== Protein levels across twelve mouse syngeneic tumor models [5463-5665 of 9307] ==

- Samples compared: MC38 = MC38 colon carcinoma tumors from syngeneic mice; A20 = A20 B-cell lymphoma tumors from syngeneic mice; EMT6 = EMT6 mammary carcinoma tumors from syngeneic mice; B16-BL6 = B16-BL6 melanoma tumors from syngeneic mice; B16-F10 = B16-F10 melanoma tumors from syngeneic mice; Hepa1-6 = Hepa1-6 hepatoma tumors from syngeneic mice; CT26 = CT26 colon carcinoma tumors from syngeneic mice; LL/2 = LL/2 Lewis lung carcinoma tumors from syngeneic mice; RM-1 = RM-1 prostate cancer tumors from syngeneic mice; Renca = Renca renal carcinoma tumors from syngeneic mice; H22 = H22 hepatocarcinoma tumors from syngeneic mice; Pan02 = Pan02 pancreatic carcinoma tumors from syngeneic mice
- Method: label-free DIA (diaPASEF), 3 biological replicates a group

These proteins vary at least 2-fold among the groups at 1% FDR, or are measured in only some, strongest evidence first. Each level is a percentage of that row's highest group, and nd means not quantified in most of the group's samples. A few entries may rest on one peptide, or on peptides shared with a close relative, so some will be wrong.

gene	accession	protein	MC38	A20	EMT6	B16-BL6	B16-F10	Hepa1-6	CT26	LL/2	RM-1	Renca	H22	Pan02
Abraxas1	Q8BPZ8	BRCA1-A complex subunit Abraxas 1	30	65	55	58	54	83	92	86	67	54	100	50
Habp4	Q9JKS5	Intracellular hyaluronan-binding protein 4	29	13	57	79	32	54	24	28	42	100	96	47
Iscu	Q9D7P6	Iron-sulfur cluster assembly enzyme ISCU	38	69	33	48	50	39	100	41	43	63	58	44
Ung	P97931	Uracil-DNA glycosylase	100	93	20	56	45	22	44	41	29	86	50	16
Cldn10	Q9Z0S6	Claudin-10	90	28	80	50	88	25	83	81	100	54	34	67
Ylpm1	Q9R0I7	YLP motif-containing protein 1	30	34	35	53	100	32	40	40	91	43	37	49
Ppp6r3	Q922D4	Serine/threonine-protein phosphatase 6 regulatory subunit 3	36	100	68	72	55	91	66	64	68	59	82	73
Acbd3	Q8BMP6	Golgi resident protein GCP60	81	52	63	74	100	81	59	76	63	37	38	74
Actr10	Q9QZB7	Actin-related protein 10	67	40	100	66	50	74	65	54	50	85	91	86
Rbis	Q0VG62	Ribosomal biogenesis factor	16	18	24	25	23	24	19	39	100	71	75	30
Nmrk1	Q91W63	Nicotinamide riboside kinase 1	32	11	100	14	nd	22	14	24	18	34	18	34
Alg11	Q3TZM9	GDP-Man:Man(3)GlcNAc(2)-PP-Dol alpha-1,2-mannosyltransferase	83	58	40	80	100	64	45	91	86	92	32	50
Tmub2	Q3V209	Transmembrane and ubiquitin-like domain-containing protein 2	73	26	55	33	100	41	47	65	40	60	98	42
Rgl2	Q61193	Ral guanine nucleotide dissociation stimulator-like 2	54	32	59	78	93	70	89	76	100	44	38	89
Pus10	Q9D3U0	tRNA pseudouridine synthase Pus10	55	98	68	45	45	60	52	94	100	44	35	64
Adi1	Q99JT9	Acireductone dioxygenase	68	35	40	84	66	94	34	84	51	100	73	49
Ube2f	Q9CY34	NEDD8-conjugating enzyme UBE2F	51	57	59	47	30	67	44	100	43	70	65	98
Slc31a2	Q9CPU9	Protein SLC31A2	59	20	33	31	31	26	35	100	24	67	11	55
Pla2g6	P97819	85/88 kDa calcium-independent phospholipase A2	37	36	59	100	94	48	38	67	69	82	36	54
Gmcl1	Q920G9	Germ cell-less protein-like 1	28	89	57	64	100	34	52	64	54	55	32	54
Usp1	Q8BJQ2	Ubiquitin carboxyl-terminal hydrolase 1	35	100	36	47	46	25	36	39	36	32	28	27
Epn1	Q80VP1	Epsin-1	56	43	56	30	34	72	40	49	37	49	41	100
Sgpl1	Q8R0X7	Sphingosine-1-phosphate lyase 1	100	45	91	84	99	45	61	89	82	64	34	62
Aspm	Q8CJ27	Abnormal spindle-like microcephaly-associated protein homolog	100	63	37	65	70	38	94	82	48	67	77	32
Lamp2	P17047	Lysosome-associated membrane glycoprotein 2	83	26	40	83	100	29	38	49	50	47	33	54
Sik3	Q6P4S6	Serine/threonine-protein kinase SIK3	59	37	57	68	70	40	54	54	100	56	30	77
Dpm1	O70152	Dolichol-phosphate mannosyltransferase subunit 1	48	41	34	51	100	29	75	45	43	60	48	32
Ccdc158	Q8CDI6	Coiled-coil domain-containing protein 158	35	19	60	45	38	28	56	59	68	22	43	100
Tmem43	Q9DBS1	Transmembrane protein 43	60	27	79	61	95	82	96	43	63	71	76	100
Myl6	Q60605	Myosin light polypeptide 6	46	36	100	33	32	66	46	35	39	68	75	78
Gcdh	Q60759	Glutaryl-CoA dehydrogenase, mitochondrial	67	30	51	44	81	61	57	64	55	100	38	46
Mdh2	P08249	Malate dehydrogenase, mitochondrial	44	61	60	99	72	70	100	34	42	92	80	42
Atg12	Q9CQY1	Ubiquitin-like protein ATG12	42	35	38	48	40	66	39	43	33	100	44	48
Scfd1	Q8BRF7	Sec1 family domain-containing protein 1	39	52	68	64	100	37	58	64	82	56	39	73
Sec23b	Q9D662	Protein transport protein Sec23B	59	60	82	51	45	100	88	49	91	83	51	48
Ecscr	Q3TZW0	Endothelial cell-specific chemotaxis regulator	15	43	100	13	14	58	49	53	98	21	7	43
Tuft1	O08970	Tuftelin	12	nd	63	34	16	100	nd	28	27	26	24	55
Ap5b1	Q3TAP4	AP-5 complex subunit beta-1	44	59	45	50	52	58	33	57	42	100	41	55
Tmem30a	Q8VEK0	Cell cycle control protein 50A	49	62	56	99	100	34	59	66	51	62	53	53
Cenpi	Q8K1K4	Centromere protein I	62	100	29	22	29	27	55	57	27	32	57	39
Shpk	Q9D5J6	Sedoheptulokinase	40	31	33	17	nd	100	25	46	18	79	51	81
Mmp19	Q9JHI0	Matrix metalloproteinase-19	19	35	72	36	31	49	34	47	81	42	100	84
Srfbp1	Q9CZ91	Serum response factor-binding protein 1	56	100	39	32	34	46	51	64	39	52	74	22
Commd10	Q8JZY2	COMM domain-containing protein 10	64	40	51	64	36	59	71	48	47	100	59	75
Hsdl1	Q8BTX9	Inactive hydroxysteroid dehydrogenase-like protein 1	73	63	51	41	73	55	64	86	33	100	36	47
Lrrtm2	Q8BGA3	Leucine-rich repeat transmembrane neuronal protein 2	23	nd	nd	nd	16	91	12	nd	nd	nd	nd	100
Mtmr1	Q9Z2C4	Phosphatidylinositol-3-phosphate phosphatase MTMR1	89	95	42	55	55	60	100	74	42	67	34	71
Ssbp3	Q9D032	Single-stranded DNA-binding protein 3	29	36	67	35	27	51	21	37	48	49	28	100
Acin1	Q9JIX8	Apoptotic chromatin condensation inducer in the nucleus	41	70	48	84	100	35	50	51	83	43	59	45
Cdh3	P10287	Cadherin-3	nd	7	nd	nd	nd	nd	nd	nd	nd	100	3	nd
Dus2	Q9D7B1	tRNA-dihydrouridine(20) synthase [NAD(P)+]-like	76	65	59	46	31	51	100	51	32	52	66	45
Mak16	Q8BGS0	Protein MAK16 homolog	71	100	50	61	79	42	58	68	99	27	34	32
Nacc1	Q7TSZ8	Nucleus accumbens-associated protein 1	41	48	59	48	100	43	31	43	65	43	40	27
Larp4b	Q6A0A2	La-related protein 4B	35	60	57	48	58	61	48	45	100	65	79	34
Lamc2	Q61092	Laminin subunit gamma-2	10	nd	16	nd	6	100	30	3	8	9	10	6
Evi5	P97366	Ecotropic viral integration site 5 protein	90	28	71	71	62	81	100	69	73	50	74	73
Lrch3	Q8BVU0	DISP complex protein LRCH3	50	56	58	85	100	50	50	67	72	75	40	62
Mrpl43	Q99N89	Large ribosomal subunit protein mL43	78	76	36	86	100	47	56	68	59	65	36	39
Mfsd12	Q3U481	Major facilitator superfamily domain-containing protein 12	40	55	50	15	22	23	33	69	29	100	52	33
Etfbkmt	Q80ZM3	Electron transfer flavoprotein beta subunit lysine methyltransferase	94	78	nd	37	34	91	47	100	26	43	39	43
Ppp5c	Q60676	Serine/threonine-protein phosphatase 5	50	98	44	100	61	62	54	45	39	51	82	49
Rnft1	Q9DCN7	E3 ubiquitin-protein ligase RNFT1	36	38	37	84	100	35	36	34	35	46	26	35
Epha6	Q62413	Ephrin type-A receptor 6	nd	nd	nd	100	58	nd	nd	nd	nd	nd	nd	6
Exosc6	Q8BTW3	Exosome complex component MTR3	77	100	49	36	48	65	68	77	65	36	68	50
Zdhhc12	Q8VC90	Palmitoyltransferase ZDHHC12	100	86	67	13	48	75	86	57	87	57	94	82
Matr3	Q8K310	Matrin-3	51	60	38	67	100	32	59	53	67	51	33	48
Ap5z1	Q3U829	AP-5 complex subunit zeta-1	38	52	35	39	44	37	34	47	35	100	34	50
Wdr44	Q6NVE8	WD repeat-containing protein 44	85	68	90	61	39	57	99	89	83	100	91	94
Ca6	P18761	Carbonic anhydrase 6	14	11	24	54	100	57	13	10	10	3	7	16
Nup98	Q6PFD9	Nuclear pore complex protein Nup98-Nup96	57	100	36	44	77	51	46	57	66	35	45	39
Tent2	Q91YI6	Poly(A) RNA polymerase GLD2	100	85	29	29	44	55	35	56	57	31	49	54
Serinc1	Q9QZI8	Serine incorporator 1	51	35	44	85	100	37	37	43	39	68	44	27
Snrnp27	Q8K194	U4/U6.U5 small nuclear ribonucleoprotein 27 kDa protein	16	64	20	83	34	42	35	25	72	32	100	nd
Rbm39	Q8VH51	RNA-binding protein 39	37	100	49	42	59	47	49	60	74	42	57	47
Pfkfb4	Q6DTY7	6-phosphofructo-2-kinase/fructose-2,6-bisphosphatase 4	67	47	88	42	30	60	46	76	67	50	100	88
Txn	P10639	Thioredoxin	73	52	44	41	27	74	47	61	58	38	100	41
Hbb-bh1	P04444	Hemoglobin subunit beta-H1	13	18	41	64	100	28	35	24	13	28	16	16
Il17b	Q9QXT6	Interleukin-17B	nd	nd	nd	100	5	nd	nd	27	nd	nd	nd	nd
Pim1	P06803	Serine/threonine-protein kinase pim-1	3	100	nd	nd	nd	26	nd	nd	nd	nd	30	nd
Phax	Q9JJT9	Phosphorylated adapter RNA export protein	35	55	42	39	32	49	42	48	60	38	100	31
Ganc	Q8BVW0	Neutral alpha-glucosidase C	45	97	54	37	27	79	44	36	45	100	43	85
Czib	Q8BHG2	CXXC motif containing zinc binding protein	83	47	87	48	30	100	54	63	49	35	83	94
Acads	Q07417	Short-chain specific acyl-CoA dehydrogenase, mitochondrial	74	49	41	81	100	100	36	65	99	42	65	67
Hmbox1	Q8BJA3	Homeobox-containing protein 1	26	100	44	62	83	58	42	43	73	45	54	59
Ncoa5	Q91W39	Nuclear receptor coactivator 5	45	62	31	61	100	39	49	57	77	46	42	46
Xpr1	Q9Z0U0	Solute carrier family 53 member 1	36	100	58	48	50	30	67	68	34	41	39	66
Stat1	P42225	Signal transducer and activator of transcription 1	68	55	42	29	16	64	42	41	32	40	47	100
Top3a	O70157	DNA topoisomerase 3-alpha	40	100	28	39	45	35	33	51	59	31	72	32
Afp	P02772	Alpha-fetoprotein	14	17	14	9	14	100	13	9	6	3	15	9
Tfdp1	Q08639	Transcription factor Dp-1	65	100	64	27	36	44	47	67	49	50	43	40
Specc1l	Q2KN98	Cytospin-A	53	39	100	42	69	73	58	58	79	65	63	94
Pigh	Q5M9N4	Phosphatidylinositol N-acetylglucosaminyltransferase subunit H	78	48	34	89	100	39	65	84	56	74	38	48
Inpp4a	Q9EPW0	Inositol polyphosphate-4-phosphatase type I A	69	54	69	40	32	86	65	69	50	49	82	100
Adat2	Q6P6J0	tRNA-specific adenosine deaminase 2	64	57	77	35	28	97	61	51	43	62	100	37
Ttc3	O88196	E3 ubiquitin-protein ligase TTC3	69	35	69	92	89	37	48	43	42	76	31	100
Gapvd1	Q6PAR5	GTPase-activating protein and VPS9 domain-containing protein 1	62	48	58	50	51	64	48	47	38	53	100	44
F7	P70375	Coagulation factor VII	16	15	86	40	25	47	48	30	42	42	100	30
Bcor	Q8CGN4	BCL-6 corepressor	33	100	27	71	100	53	36	37	74	25	58	51
Nsf	P46460	Vesicle-fusing ATPase	75	67	39	100	67	59	59	52	44	47	49	52
Nptx1	Q62443	Neuronal pentraxin-1	nd	nd	nd	nd	nd	21	nd	100	nd	nd	nd	38
Slc25a20	Q9Z2Z6	Mitochondrial carnitine/acylcarnitine carrier protein	51	67	52	69	100	28	57	65	47	82	63	55
Rpf2	Q9JJ80	Ribosome production factor 2 homolog	52	100	38	60	75	47	46	71	66	30	32	28
Tmem161a	Q8VCA6	Transmembrane protein 161A	90	47	51	96	95	29	100	49	57	64	65	52
Atg16l2	Q6KAU8	Protein Atg16l2	55	100	37	18	16	39	34	43	22	27	46	41
Golga3	P55937	Golgin subfamily A member 3	61	57	96	56	40	90	100	40	66	67	95	74
Unc45a	Q99KD5	Protein unc-45 homolog A	87	67	94	44	58	68	48	44	50	100	92	77
Psma3	O70435	Proteasome subunit alpha type-3	44	54	56	34	24	62	46	46	52	54	100	49
Actn2	Q9JI91	Alpha-actinin-2	20	19	19	12	14	32	33	16	13	13	41	100
Afg2b	A0A7N9VSG0	ATPase family gene 2 protein homolog B	56	95	59	47	82	55	54	100	71	46	33	48
Prpf3	Q922U1	U4/U6 small nuclear ribonucleoprotein Prp3	52	93	37	54	48	64	67	69	100	50	76	33
Lbh	Q9CX60	Protein LBH	63	39	49	100	87	27	17	35	84	18	27	89
Sfpq	Q8VIJ6	Splicing factor, proline- and glutamine-rich	70	95	61	79	96	70	75	85	100	33	58	75
Tomm70	Q9CZW5	Mitochondrial import receptor subunit TOM70	82	38	43	71	100	33	56	73	62	60	45	39
Jak3	Q62137	Tyrosine-protein kinase JAK3	82	98	60	42	30	69	100	100	61	53	58	65
Plet1	Q8VEN2	Placenta-expressed transcript 1 protein	5	nd	nd	nd	nd	4	29	23	100	9	27	12
Stfa2	P35174	Stefin-2	nd	nd	100	nd	nd	13	9	11	7	45	27	33
Carmil2	Q3V3V9	Capping protein, Arp2/3 and myosin-I linker protein 2	41	66	50	21	22	28	33	12	19	100	18	45
Chmp1b1	Q99LU0	Charged multivesicular body protein 1B1	36	29	35	28	27	32	30	24	25	37	100	26
Mipep	A6H611	Mitochondrial intermediate peptidase	38	100	44	71	81	43	58	55	50	60	44	39
Slc35e1	Q8CD26	Solute carrier family 35 member E1	56	55	67	59	100	42	52	57	59	66	26	61
Gpr107	Q8BUV8	Protein GPR107	59	46	55	63	100	46	42	39	31	70	48	47
Rps27l	Q6ZWY3	Small ribosomal subunit protein eS27-like	85	70	67	58	75	93	97	100	79	34	74	90
Tbc1d5	Q80XQ2	TBC1 domain family member 5	53	41	89	63	59	68	96	100	90	97	39	97
Rnaseh2a	Q9CWY8	Ribonuclease H2 subunit A	74	100	29	61	41	60	69	67	51	50	84	62
Atp5pf	P97450	ATP synthase peripheral stalk subunit F6, mitochondrial	39	51	36	94	100	28	52	43	33	45	33	35
Pdcl	Q9DBX2	Phosducin-like protein	61	61	78	71	67	49	62	28	69	40	100	81
Slc25a1	Q8JZU2	Tricarboxylate transport protein, mitochondrial	86	75	51	44	100	98	87	63	52	69	29	55
Ppp6r1	Q7TSI3	Serine/threonine-protein phosphatase 6 regulatory subunit 1	39	100	62	44	42	56	54	45	37	50	47	51
Tmtc4	Q8BG19	Protein O-mannosyl-transferase TMTC4	37	29	70	46	67	74	100	42	73	42	40	100
Gramd1a	Q8VEF1	Protein Aster-A	92	46	45	72	100	40	36	48	48	39	40	42
Poldip3	Q8BG81	Polymerase delta-interacting protein 3	25	100	32	38	47	47	38	53	81	46	56	29
Pcyox1	Q9CQF9	Prenylcysteine oxidase 1	35	33	56	95	100	36	53	38	30	82	65	56
Park7	Q99LX0	Parkinson disease protein 7 homolog	54	100	46	50	37	35	69	84	38	95	60	65
Ipmk	Q7TT16	Inositol polyphosphate multikinase	9	23	15	18	15	27	20	30	25	100	30	27
Selenot	P62342	Thioredoxin reductase-like selenoprotein T	30	63	55	57	100	24	67	39	63	34	25	34
Prg3	Q9JL95	Proteoglycan 3	24	26	6	nd	12	100	nd	7	nd	nd	13	20
Kank4	Q6P9J5	KN motif and ankyrin repeat domain-containing protein 4	nd	nd	nd	100	22	12	8	10	nd	nd	9	8
Cip2a	Q8BWY9	Protein CIP2A	94	64	78	100	64	36	86	50	50	50	80	48
Gnas	P63094	Guanine nucleotide-binding protein G(s) subunit alpha isoforms short	39	37	64	81	100	61	39	44	55	35	56	42
Cebpg	P53568	CCAAT/enhancer-binding protein gamma	34	94	30	18	60	30	68	68	100	43	76	22
Snx4	Q91YJ2	Sorting nexin-4	88	53	67	43	34	72	72	57	59	100	63	74
Actn4	P57780	Alpha-actinin-4	53	52	67	43	37	77	100	50	71	40	65	93
Ndufb3	Q9CQZ6	NADH dehydrogenase [ubiquinone] 1 beta subcomplex subunit 3	31	46	35	51	100	21	54	40	37	75	31	39
Xpo7	Q9EPK7	Exportin-7	53	100	51	41	49	84	66	75	79	50	87	71
Tsen15	Q8R3W5	tRNA-splicing endonuclease subunit Sen15	53	61	21	65	60	74	61	31	41	71	100	58
Rbl1	Q64701	Retinoblastoma-like protein 1	57	100	48	59	49	48	80	65	53	52	77	30
Bri3	P28662	Membrane protein BRI3	40	28	45	100	98	59	53	36	33	80	45	38
Tlr1	Q9EPQ1	Toll-like receptor 1	59	100	29	18	26	15	29	33	14	35	28	65
Acaa2	Q8BWT1	3-ketoacyl-CoA thiolase, mitochondrial	42	64	65	72	54	73	36	89	83	95	51	100
Mbd3	Q9Z2D8	Methyl-CpG-binding domain protein 3	60	100	60	61	63	40	37	59	72	33	62	62
Hmgcs2	P54869	Hydroxymethylglutaryl-CoA synthase, mitochondrial	26	98	53	100	37	86	27	18	24	35	29	39
Gimap4	Q99JY3	GTPase IMAP family member 4	57	59	57	25	20	100	58	79	40	31	54	68
Psmb3	Q9R1P1	Proteasome subunit beta type-3	45	64	58	33	26	64	44	43	54	54	100	61
Ppp1r9b	Q6R891	Neurabin-2	55	34	64	60	83	83	47	64	92	45	61	100
Slc26a11	Q80ZD3	Sodium-independent sulfate anion transporter	86	25	31	68	100	48	18	39	47	22	60	35
Dusp4	Q8BFV3	Dual specificity protein phosphatase 4	16	44	nd	45	59	100	78	26	81	18	17	nd
Rictor	Q6QI06	Rapamycin-insensitive companion of mTOR	52	48	52	51	55	80	59	45	56	84	100	39
Ndufb2	Q9CPU2	NADH dehydrogenase [ubiquinone] 1 beta subcomplex subunit 2, mitochondrial	51	37	21	75	100	10	24	34	34	62	11	24
Itpr1	P11881	Inositol 1,4,5-trisphosphate-gated calcium channel ITPR1	74	63	69	50	44	100	77	41	41	33	54	53
Dcun1d2	Q8BZJ7	DCN1-like protein 2	31	38	44	48	34	34	50	34	26	100	27	54
Mrps2	Q924T2	Small ribosomal subunit protein uS2m	73	84	34	75	100	71	77	69	68	85	47	41
Myh9	Q8VDD5	Myosin-9	41	34	100	28	30	54	41	36	38	56	95	63
Spen	Q62504	Msx2-interacting protein	32	52	37	66	100	51	44	62	60	48	57	34
Kel	Q9EQF2	Kell blood group glycoprotein homolog	8	12	23	24	100	13	18	11	6	12	12	5
Idh3g	P70404	Isocitrate dehydrogenase [NAD] subunit gamma 1, mitochondrial	66	85	55	100	100	72	72	57	46	34	84	50
Atg14	Q8CDJ3	Beclin 1-associated autophagy-related key regulator	45	46	48	20	30	39	31	30	46	100	63	47
Cenpu	Q8C4M7	Centromere protein U	74	100	37	39	37	28	83	81	36	67	67	41
Aktip	Q64362	AKT-interacting protein	71	42	89	63	34	91	80	67	38	100	52	85
Myl12b	Q3THE2	Myosin regulatory light chain 12B	45	40	100	28	30	47	42	34	41	75	72	78
Txndc15	Q6P6J9	Thioredoxin domain-containing protein 15	46	38	45	80	100	26	42	61	61	55	40	43
Nrde2	Q80XC6	Nuclear exosome regulator NRDE2	50	100	29	31	36	32	36	46	56	31	63	37
Ghdc	Q99J23	GH3 domain-containing protein	100	35	36	61	76	38	59	72	85	81	53	48
Ednra	Q61614	Endothelin-1 receptor	9	6	100	21	15	13	10	14	14	14	14	19
Tomm34	Q9CYG7	Mitochondrial import receptor subunit TOM34	83	95	49	43	36	100	41	68	94	97	61	62
Ldb1	P70662	LIM domain-binding protein 1	40	35	65	43	41	68	43	54	70	46	34	100
Lgals8	Q9JL15	Galectin-8	100	63	67	38	81	35	80	83	100	76	58	95
Slc7a2	P18581	Cationic amino acid transporter 2	25	17	27	nd	nd	70	nd	14	10	19	100	23
Pilra	Q2YFS3	Paired immunoglobulin-like type 2 receptor alpha	79	18	84	nd	nd	70	69	100	58	72	65	97
Ufc1	Q9CR09	Ubiquitin-fold modifier-conjugating enzyme 1	50	44	49	47	28	100	38	75	53	50	50	79
Mnat1	P51949	CDK-activating kinase assembly factor MAT1	59	92	47	29	43	66	52	63	76	41	100	44
Ska2	Q9CR46	SKA complex subunit 2	65	100	39	53	50	32	56	57	40	51	99	35
Trmt10c	Q3UFY8	tRNA methyltransferase 10 homolog C	100	76	34	55	56	67	73	76	70	76	59	36
Slu7	Q8BHJ9	Pre-mRNA-splicing factor SLU7	42	77	38	59	73	58	48	43	100	42	79	35
Slc38a7	Q8BWH0	Sodium-coupled neutral amino acid transporter 7	66	43	46	55	100	41	53	46	30	72	41	50
Lamtor2	Q9JHS3	Ragulator complex protein LAMTOR2	54	55	46	89	100	37	48	45	35	69	41	45
Cdc42bpa	Q3UU96	Serine/threonine-protein kinase MRCK alpha	33	15	62	64	36	84	62	40	46	59	32	100
Acod1	P54987	Cis-aconitate decarboxylase	100	81	36	15	nd	21	47	90	14	16	79	51
Nktr	P30415	NK-tumor recognition protein	39	100	35	62	81	34	40	58	58	35	35	37
Dnajc22	Q8CHS2	DnaJ homolog subfamily C member 22	70	nd	55	50	48	100	87	55	nd	14	nd	80
Arid2	E9Q7E2	AT-rich interactive domain-containing protein 2	35	72	40	66	63	100	50	33	60	45	43	49
Syf2	Q9D198	Pre-mRNA-splicing factor SYF2	61	100	42	47	72	39	52	73	78	36	40	37
Plekho1	Q9JIY0	Pleckstrin homology domain-containing family O member 1	76	73	100	36	67	29	55	54	42	50	31	88
Elac2	Q80Y81	Zinc phosphodiesterase ELAC protein 2	67	81	39	41	42	73	59	62	64	56	100	58
Aacs	Q9D2R0	Acetoacetyl-CoA synthetase	45	65	100	58	52	69	97	58	49	80	33	50
Tmem40	Q4FJU9	Transmembrane protein 40	12	nd	35	100	55	8	24	8	15	13	25	8
Actr1b	Q8R5C5	Beta-centractin	44	35	65	83	76	78	83	63	48	100	58	92
Gen1	Q8BMI4	Flap endonuclease GEN homolog 1	28	100	41	43	43	23	44	94	39	39	32	40
Zwint	Q9CQU5	Outer kinetochore KNL1 complex subunit ZWINT	100	73	47	40	42	71	57	45	95	63	80	29
Atxn10	P28658	Ataxin-10	63	76	89	61	45	44	72	64	80	93	59	100
Raet1c	O08604	Retinoic acid early-inducible protein 1-gamma	nd	9	100	nd	nd	nd	nd	nd	nd	nd	nd	nd
Wdr5	P61965	WD repeat-containing protein 5	57	58	48	37	38	70	58	54	61	46	100	48
Ppm1f	Q8CGA0	Protein phosphatase 1F	70	90	63	62	40	100	77	75	75	94	36	74
Lnpk	Q7TQ95	Endoplasmic reticulum junction formation protein lunapark	71	36	37	71	100	38	92	63	65	36	44	44